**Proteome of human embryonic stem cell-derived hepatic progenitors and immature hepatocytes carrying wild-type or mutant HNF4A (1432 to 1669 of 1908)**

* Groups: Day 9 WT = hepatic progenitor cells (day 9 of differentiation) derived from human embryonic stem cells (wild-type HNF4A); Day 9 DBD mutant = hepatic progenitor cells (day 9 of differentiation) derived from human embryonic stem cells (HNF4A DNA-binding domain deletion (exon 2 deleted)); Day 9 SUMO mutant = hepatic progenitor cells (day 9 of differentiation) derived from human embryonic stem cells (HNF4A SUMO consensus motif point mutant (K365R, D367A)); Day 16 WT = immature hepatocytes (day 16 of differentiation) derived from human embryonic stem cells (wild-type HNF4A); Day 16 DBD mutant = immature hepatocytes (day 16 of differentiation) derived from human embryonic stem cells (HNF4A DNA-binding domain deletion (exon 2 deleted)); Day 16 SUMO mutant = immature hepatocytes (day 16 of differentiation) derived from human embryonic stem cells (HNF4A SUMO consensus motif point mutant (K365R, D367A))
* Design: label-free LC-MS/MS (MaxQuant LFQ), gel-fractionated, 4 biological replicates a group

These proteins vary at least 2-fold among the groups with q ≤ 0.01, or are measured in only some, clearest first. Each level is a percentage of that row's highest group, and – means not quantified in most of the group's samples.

Gene name	Description	Day 9 WT	Day 9 DBD mutant	Day 9 SUMO mutant	Day 16 WT	Day 16 DBD mutant	Day 16 SUMO mutant
PUDP	Pseudouridine-5'-phosphatase	56	72	82	48	100	54
EIF1AX/EIF1AY	Eukaryotic translation initiation factor 1A, X-chromosomal	80	100	96	48	72	51
IRGQ	Immunity-related GTPase family Q protein	53	100	49	52	81	72
CDO1	Cysteine dioxygenase type 1	44	77	100	–	–	–
PTRHD1	Putative peptidyl-tRNA hydrolase PTRHD1	73	91	100	55	43	45
GOSR2	Golgi SNAP receptor complex member 2	62	36	83	100	95	51
GLRX	Glutaredoxin-1	42	100	76	74	78	82
NDUFB6	NADH dehydrogenase [ubiquinone] 1 beta subcomplex subunit 6	96	47	91	100	36	66
MT-ND5	NADH-ubiquinone oxidoreductase chain 5	42	–	37	100	35	43
LRPPRC	Leucine-rich PPR motif-containing protein, mitochondrial	100	89	56	53	40	52
UQCR10	Cytochrome b-c1 complex subunit 9	43	41	59	100	49	66
ATRN	Attractin	43	–	33	100	61	76
RAB5A	Ras-related protein Rab-5A	53	38	46	100	89	55
TMT1A	Thiol S-methyltransferase TMT1A	98	–	100	57	45	36
SRP68	Signal recognition particle subunit SRP68	85	76	100	–	60	43
SERINC1	Serine incorporator 1	44	43	43	100	74	72
PIN4	Peptidyl-prolyl cis-trans isomerase NIMA-interacting 4	100	99	83	42	62	42
BLOC1S5	Biogenesis of lysosome-related organelles complex 1 subunit 5	56	58	42	77	96	100
MT-CO2	Cytochrome c oxidase subunit 2	66	41	53	100	46	45
HM13	Signal peptide peptidase	67	49	100	97	69	85
HSD3B1/HSD3B2	3 beta-hydroxysteroid dehydrogenase/Delta 5-->4-isomerase type 1	–	–	–	100	–	44
MRPL15	Large ribosomal subunit protein uL15m	100	53	70	72	49	59
SPTLC1	Serine palmitoyltransferase 1	86	72	100	43	40	62
RAP1GDS1	Rap1 GTPase-GDP dissociation stimulator 1	81	73	100	49	68	57
ELOVL1	Very long chain fatty acid elongase 1	90	–	45	100	58	35
ESYT1	Extended synaptotagmin-1	88	100	44	72	56	67
MTHFS	5-formyltetrahydrofolate cyclo-ligase	100	52	80	55	41	53
PRPS1/PRPS2/PRPS1L1	Ribose-phosphate pyrophosphokinase 1	74	100	76	49	63	47
EIF3G	Eukaryotic translation initiation factor 3 subunit G	96	90	100	45	69	52
NUDCD2	NudC domain-containing protein 2	75	100	55	46	71	62
SLC43A2	Large neutral amino acids transporter small subunit 4	65	–	100	56	32	58
SORBS3	Vinexin	100	48	90	64	76	83
GALNT2	Polypeptide N-acetylgalactosaminyltransferase 2	41	31	38	100	43	64
NIBAN2	Protein Niban 2	46	85	58	50	100	85
AGPAT2	1-acyl-sn-glycerol-3-phosphate acyltransferase beta	33	35	25	100	32	39
PCMT1	Protein-L-isoaspartate(D-aspartate) O-methyltransferase	53	81	93	78	100	45
MIA2	Melanoma inhibitory activity protein 2	100	48	90	99	52	71
PPP1R14B	Protein phosphatase 1 regulatory subunit 14B	77	78	48	46	100	82
BCKDHA	2-oxoisovalerate dehydrogenase subunit alpha, mitochondrial	55	36	49	100	60	85
ELP2	Elongator complex protein 2	97	100	94	37	–	–
NDUFS7	NADH dehydrogenase [ubiquinone] iron-sulfur protein 7, mitochondrial	83	42	60	100	44	68
UBE2R2	Ubiquitin-conjugating enzyme E2 R2	100	73	72	40	50	51
PDLIM5	PDZ and LIM domain protein 5	65	37	71	64	70	100
C1QBP	Complement component 1 Q subcomponent-binding protein, mitochondrial	82	47	68	100	60	83
DECR2	Peroxisomal 2,4-dienoyl-CoA reductase [(3E)-enoyl-CoA-producing]	63	–	43	100	–	46
LHFPL2	LHFPL tetraspan subfamily member 2 protein	–	100	34	–	60	39
ARPC5L	Actin-related protein 2/3 complex subunit 5-like protein	45	73	61	74	100	99
PDIA5	Protein disulfide-isomerase A5	87	–	100	75	43	73
TMEM14C	Transmembrane protein 14C	37	42	62	100	93	74
SCPEP1	Retinoid-inducible serine carboxypeptidase	84	85	100	44	61	69
ADPRS	ADP-ribosylhydrolase ARH3	61	89	56	50	100	75
CD276	CD276 antigen	69	53	53	100	37	85
PPP1R8	Nuclear inhibitor of protein phosphatase 1	73	100	88	46	65	60
PREPL	Prolyl endopeptidase-like	42	100	42	–	65	–
ARRB1	Beta-arrestin-1	47	100	94	44	50	71
COQ7	NADPH-dependent 3-demethoxyubiquinone 3-hydroxylase, mitochondrial	59	43	52	100	56	86
PLPP3	Phospholipid phosphatase 3	–	–	–	36	100	–
LARP1	La-related protein 1	100	98	82	40	55	44
SEC11A	Signal peptidase complex catalytic subunit SEC11A	48	84	52	91	100	47
ENY2	Transcription and mRNA export factor ENY2	70	100	79	38	46	53
POLDIP2	Polymerase delta-interacting protein 2	85	50	71	100	51	64
MRPL46	Large ribosomal subunit protein mL46	86	48	69	100	63	92
RPA1	Replication protein A 70 kDa DNA-binding subunit	50	100	64	53	92	60
RRP12	RRP12-like protein	100	86	88	33	44	61
PRKCI	Protein kinase C iota type	30	73	59	48	100	60
ACP1	Low molecular weight phosphotyrosine protein phosphatase	65	96	49	54	100	70
PAXX	Protein PAXX	44	100	66	45	73	54
HEXIM1	Protein HEXIM1	85	100	51	42	54	41
STARD7	StAR-related lipid transfer protein 7, mitochondrial	100	33	76	–	–	–
ALG13	UDP-N-acetylglucosamine transferase subunit ALG13	100	62	90	48	44	45
CNBP	CCHC-type zinc finger nucleic acid binding protein	67	100	93	56	38	36
RAB3B	Ras-related protein Rab-3B	–	44	30	40	100	42
F5H1R7		–	100	–	–	32	–
POFUT1	GDP-fucose protein O-fucosyltransferase 1	62	53	100	46	48	72
ERG28	Ergosterol biosynthetic protein 28 homolog	78	58	100	46	36	34
LYRM7	Complex III assembly factor LYRM7	100	41	74	42	–	36
RTCA	RNA 3'-terminal phosphate cyclase	60	100	71	46	99	73
NDUFA13	NADH dehydrogenase [ubiquinone] 1 alpha subcomplex subunit 13	72	48	65	100	43	60
NAPRT	Nicotinate phosphoribosyltransferase	86	100	82	49	58	63
CHORDC1	Cysteine and histidine-rich domain-containing protein 1	76	100	100	41	71	48
MRPL16	Large ribosomal subunit protein uL16m	66	21	51	100	54	65
PPP6C	Serine/threonine-protein phosphatase 6 catalytic subunit	90	94	100	47	73	66
NCKAP1	Nck-associated protein 1	31	100	32	29	42	47
ATP6V1H	V-type proton ATPase subunit H	58	45	48	100	53	81
PLEKHA5	Pleckstrin homology domain-containing family A member 5	93	72	100	45	45	44
PLCB3	1-phosphatidylinositol 4,5-bisphosphate phosphodiesterase beta-3	93	100	78	43	–	–
CSNK1A1	Casein kinase I isoform alpha	96	68	100	40	52	55
NDUFA9	NADH dehydrogenase [ubiquinone] 1 alpha subcomplex subunit 9, mitochondrial	90	48	65	100	40	56
SPARC	SPARC	92	60	84	54	46	100
MAP2	Microtubule-associated protein 2	–	38	–	–	100	–
DBI	Acyl-CoA-binding protein	100	58	97	59	47	59
COPS3	COP9 signalosome complex subunit 3	77	100	90	50	89	70
MAN2B2	Epididymis-specific alpha-mannosidase	–	31	–	99	62	100
HAT1	Histone acetyltransferase type B catalytic subunit	87	95	75	50	100	46
PSMD5	26S proteasome non-ATPase regulatory subunit 5	68	100	59	46	78	71
CALB1	Calbindin	42	100	80	–	–	–
POLR1A	DNA-directed RNA polymerase I subunit RPA1	78	100	76	42	46	52
RNASEH2C	Ribonuclease H2 subunit C	54	100	46	60	82	53
ATP5F1E/ATP5F1EP2	ATP synthase F(1) complex subunit epsilon, mitochondrial	83	47	68	100	57	99
NUDT1	Oxidized purine nucleoside triphosphate hydrolase	63	63	38	62	100	68
NCEH1	Neutral cholesterol ester hydrolase 1	65	87	56	100	91	47
CKAP4	Cytoskeleton-associated protein 4	47	55	54	65	100	40
AIFM2	Ferroptosis suppressor protein 1	–	–	–	100	39	40
NUDT11	Diphosphoinositol polyphosphate phosphohydrolase 3-beta	48	100	50	38	73	60
KRT19	Keratin, type I cytoskeletal 19	71	49	94	45	100	57
NDUFA6	NADH dehydrogenase [ubiquinone] 1 alpha subcomplex subunit 6	100	42	88	76	45	53
AGPAT4	1-acyl-sn-glycerol-3-phosphate acyltransferase delta	67	74	100	–	–	42
MGAT1	Alpha-1,3-mannosyl-glycoprotein 2-beta-N-acetylglucosaminyltransferase	60	58	47	62	92	100
GNPNAT1	Glucosamine 6-phosphate N-acetyltransferase	49	55	100	–	46	27
TMPPE	Transmembrane protein with metallophosphoesterase domain	–	–	31	–	100	25
COX5B	Cytochrome c oxidase subunit 5B, mitochondrial	85	48	58	100	67	58
ARAP1	Arf-GAP with Rho-GAP domain, ANK repeat and PH domain-containing protein 1	77	100	80	39	45	37
ARID3B	AT-rich interactive domain-containing protein 3B	73	100	50	–	–	37
PEX11B	Peroxisomal membrane protein 11B	–	–	31	100	55	31
MCM7	DNA replication licensing factor MCM7	89	100	36	53	67	–
DAZAP1	DAZ-associated protein 1	50	69	43	98	100	91
PPM1A	Protein phosphatase 1A	44	100	63	54	70	55
MRE11	Double-strand break repair protein MRE11	48	100	62	36	63	56
SWAP70	Switch-associated protein 70	43	58	46	50	100	60
CHMP5	Charged multivesicular body protein 5	50	56	43	64	100	73
GNPAT	Dihydroxyacetone phosphate acyltransferase	100	34	82	91	–	61
LMAN1	Protein ERGIC-53	55	49	59	100	52	52
PDP1	[Pyruvate dehydrogenase [acetyl-transferring]]-phosphatase 1, mitochondrial	45	31	–	76	46	100
MT-ND4	NADH-ubiquinone oxidoreductase chain 4	25	22	26	100	–	40
SH3BGRL2	SH3 domain-binding glutamic acid-rich-like protein 2	41	90	66	97	100	100
THOC7	THO complex subunit 7	45	52	51	100	51	49
AK6	Adenylate kinase isoenzyme 6	59	35	63	–	100	–
LIN7A	Protein lin-7 homolog A	43	66	54	100	88	72
SLC27A4	Long-chain fatty acid transport protein 4	100	67	94	69	71	50
COPZ1	Coatomer subunit zeta-1	85	49	100	48	45	43
AFG3L2	Mitochondrial inner membrane m-AAA protease component AFG3L2	64	45	48	100	74	70
YIPF3	Protein YIPF3	83	48	67	100	66	74
POLR1D	DNA-directed RNA polymerases I and III subunit RPAC2	51	100	50	–	43	47
KPNA2	Importin subunit alpha-1	90	43	59	77	100	53
SPG21	Maspardin	–	–	–	71	42	100
POGLUT2	Protein O-glucosyltransferase 2	–	–	52	100	33	65
SLC1A1	Excitatory amino acid transporter 3	37	67	59	100	86	70
ADNP	Activity-dependent neuroprotector homeobox protein	64	100	45	–	–	–
SURF1	Surfeit locus protein 1	89	37	–	100	–	–
TCIRG1	V-type proton ATPase 116 kDa subunit a 3	–	–	–	100	42	38
ARFGAP3	ADP-ribosylation factor GTPase-activating protein 3	100	47	78	43	29	38
UBE2D3	Ubiquitin-conjugating enzyme E2 D3	88	100	77	50	75	72
NTMT1	N-terminal Xaa-Pro-Lys N-methyltransferase 1	33	53	53	66	100	41
CDV3	Protein CDV3 homolog	68	49	60	78	100	94
PSMB8	Proteasome subunit beta type-8	–	–	–	100	–	37
ZMPSTE24	CAAX prenyl protease 1 homolog	71	77	71	100	76	49
PEX16	Peroxisomal membrane protein PEX16	100	38	62	–	–	49
HEATR5A	HEAT repeat-containing protein 5A	84	42	100	39	45	65
TRMT6	tRNA (adenine(58)-N(1))-methyltransferase non-catalytic subunit TRM6	41	100	47	41	64	40
CTBS	Di-N-acetylchitobiase	43	–	39	100	83	70
TTYH3	Protein tweety homolog 3	–	34	–	100	66	81
SPCS2	Signal peptidase complex subunit 2	55	72	54	99	100	48
AQR	RNA helicase aquarius	71	100	81	48	95	58
DAGLB	Diacylglycerol lipase-beta	–	–	42	100	84	72
DYNC1LI2	Cytoplasmic dynein 1 light intermediate chain 2	51	64	47	84	51	100
KPNA4	Importin subunit alpha-3	42	64	44	61	100	74
INF2	Inverted formin-2	100	65	94	92	47	98
TUBB8	Tubulin beta-8 chain	47	100	72	–	–	33
NT5C	5'(3')-deoxyribonucleotidase, cytosolic type	66	100	80	39	69	56
PGP	Glycerol-3-phosphate phosphatase	100	73	89	44	49	52
EEF1G	Elongation factor 1-gamma	90	74	83	66	100	46
HSPA13	Heat shock 70 kDa protein 13	–	45	–	100	76	56
YIPF4	Protein YIPF4	77	45	81	100	49	69
VPS26B	Vacuolar protein sorting-associated protein 26B	71	92	100	49	49	93
SLIRP	SRA stem-loop-interacting RNA-binding protein, mitochondrial	100	52	78	71	45	62
NCOR1	Nuclear receptor corepressor 1	76	100	89	49	45	65
EIF1AD	Probable RNA-binding protein EIF1AD	57	53	42	56	100	52
TMEM43	Transmembrane protein 43	50	56	50	86	100	72
KRT7	Keratin, type II cytoskeletal 7	31	–	–	30	100	52
HIP1R	Huntingtin-interacting protein 1-related protein	84	100	62	42	38	52
DPM3	Dolichol-phosphate mannosyltransferase subunit 3	51	40	51	100	56	70
BOLA2	BolA-like protein 2	64	81	62	47	100	62
SERPINE1	Plasminogen activator inhibitor 1	–	–	–	53	36	100
PABPN1	Polyadenylate-binding protein 2	92	100	77	56	44	62
RRM2	Ribonucleoside-diphosphate reductase subunit M2	–	–	–	50	100	33
SUCLG1	Succinate--CoA ligase [ADP/GDP-forming] subunit alpha, mitochondrial	72	48	72	100	58	86
CZIB	CXXC motif containing zinc binding protein	54	100	68	44	70	66
NDUFB4	NADH dehydrogenase [ubiquinone] 1 beta subcomplex subunit 4	100	52	75	87	47	56
NR2C2AP	Nuclear receptor 2C2-associated protein	40	67	–	50	100	85
DHTKD1	2-oxoadipate dehydrogenase complex component E1	59	–	–	100	39	67
DCUN1D5	DCN1-like protein 5	29	44	100	37	50	–
ARSL	Arylsulfatase L	59	30	41	100	31	52
RPN2	Dolichyl-diphosphooligosaccharide--protein glycosyltransferase subunit 2	47	52	51	98	100	52
TMEM167A	Protein kish-A	–	44	66	83	66	100
CSTB	Cystatin-B	53	64	54	47	100	60
CDIPT	CDP-diacylglycerol--inositol 3-phosphatidyltransferase	48	51	50	100	80	63
TMSB10	Thymosin beta-10	43	100	71	38	93	72
CEACAM1	Cell adhesion molecule CEACAM1	–	–	–	100	–	42
BDH1	D-beta-hydroxybutyrate dehydrogenase, mitochondrial	65	–	46	100	–	55
NDUFA7	NADH dehydrogenase [ubiquinone] 1 alpha subcomplex subunit 7	76	45	100	96	–	–
HIGD1A	HIG1 domain family member 1A, mitochondrial	64	49	82	100	47	78
SLCO2B1	Solute carrier organic anion transporter family member 2B1	100	–	68	49	–	–
ATXN2L	Ataxin-2-like protein	74	100	47	60	64	63
PRKRA	Interferon-inducible double-stranded RNA-dependent protein kinase activator A	100	85	83	–	52	50
TACC2	Transforming acidic coiled-coil-containing protein 2	71	86	34	100	95	65
EPDR1	Mammalian ependymin-related protein 1	–	48	38	100	49	49
KDSR	3-ketodihydrosphingosine reductase	52	37	44	100	74	62
UBE2D1/UBE2D4	Ubiquitin-conjugating enzyme E2 D1	74	100	–	38	47	44
RNF20	E3 ubiquitin-protein ligase BRE1A	40	100	–	–	–	–
DIS3	Exosome complex exonuclease RRP44	30	100	43	–	40	31
GNAI1	Guanine nucleotide-binding protein G(i) subunit alpha-1	–	36	–	–	100	–
PDHB	Pyruvate dehydrogenase E1 component subunit beta, mitochondrial	76	49	70	100	66	86
AIMP2	Aminoacyl tRNA synthase complex-interacting multifunctional protein 2	100	66	83	32	80	69
ATF7IP	Activating transcription factor 7-interacting protein 1	66	100	65	75	50	72
KDM1A	Lysine-specific histone demethylase 1A	61	100	59	42	40	44
DNAJC13	DnaJ homolog subfamily C member 13	64	58	100	48	54	64
TNS3	Tensin-3	100	45	78	63	55	95
RBM3	RNA-binding protein 3	100	55	74	53	51	48
PDE5A	cGMP-specific 3',5'-cyclic phosphodiesterase	60	–	40	65	–	100
PFDN1	Prefoldin subunit 1	62	68	47	46	100	57
PGK1	Phosphoglycerate kinase 1	45	99	65	69	100	81
GPHN	Gephyrin	95	83	100	50	–	–
VAMP2	Vesicle-associated membrane protein 2	48	59	54	100	82	97
ATG9A	Autophagy-related protein 9A	68	49	59	100	95	80
NUDT2	Bis(5'-nucleosyl)-tetraphosphatase [asymmetrical]	65	100	81	47	87	59
FBXO22	F-box only protein 22	81	100	94	–	71	49
RBBP4	Histone-binding protein RBBP4	53	100	55	35	42	52
NAA30	N-alpha-acetyltransferase 30	55	32	51	–	93	100
DR1	Protein Dr1	63	100	56	49	84	79
NDUFC2/NDUFC2-KCTD14	NADH dehydrogenase [ubiquinone] 1 subunit C2	100	40	51	98	38	61
SDHD	Succinate dehydrogenase [ubiquinone] cytochrome b small subunit, mitochondrial	59	42	51	100	–	79
PBXIP1	Pre-B-cell leukemia transcription factor-interacting protein 1	–	31	–	100	–	70
NELFB	Negative elongation factor B	50	100	51	45	78	66
TJP2	Tight junction protein 2	100	35	63	–	45	–
PITHD1	PITH domain-containing protein 1	48	67	58	79	100	40
ABCF3	ATP-binding cassette sub-family F member 3	88	72	100	–	48	–
RBM14	RNA-binding protein 14	70	100	64	42	49	52
GCSH	Glycine cleavage system H protein, mitochondrial	50	32	–	100	49	62
WASHC4	WASH complex subunit 4	95	100	46	56	55	43
MAN2A1	Alpha-mannosidase 2	100	89	56	83	39	66
SULT1A1/SULT1A2	Sulfotransferase 1A1	58	–	42	100	–	–
DYNLT1	Dynein light chain Tctex-type 1	60	42	46	81	55	100
SLC30A1	Proton-coupled zinc antiporter SLC30A1	52	58	61	100	53	43
FEN1	Flap endonuclease 1	38	100	60	–	61	–
TMF1	TATA element modulatory factor	100	32	87	–	–	–
OGT	UDP-N-acetylglucosamine--peptide N-acetylglucosaminyltransferase 110 kDa subunit	70	100	61	–	38	57
UBAP2	Ubiquitin-associated protein 2	83	100	29	46	51	57
MANF	Mesencephalic astrocyte-derived neurotrophic factor	75	41	62	100	67	66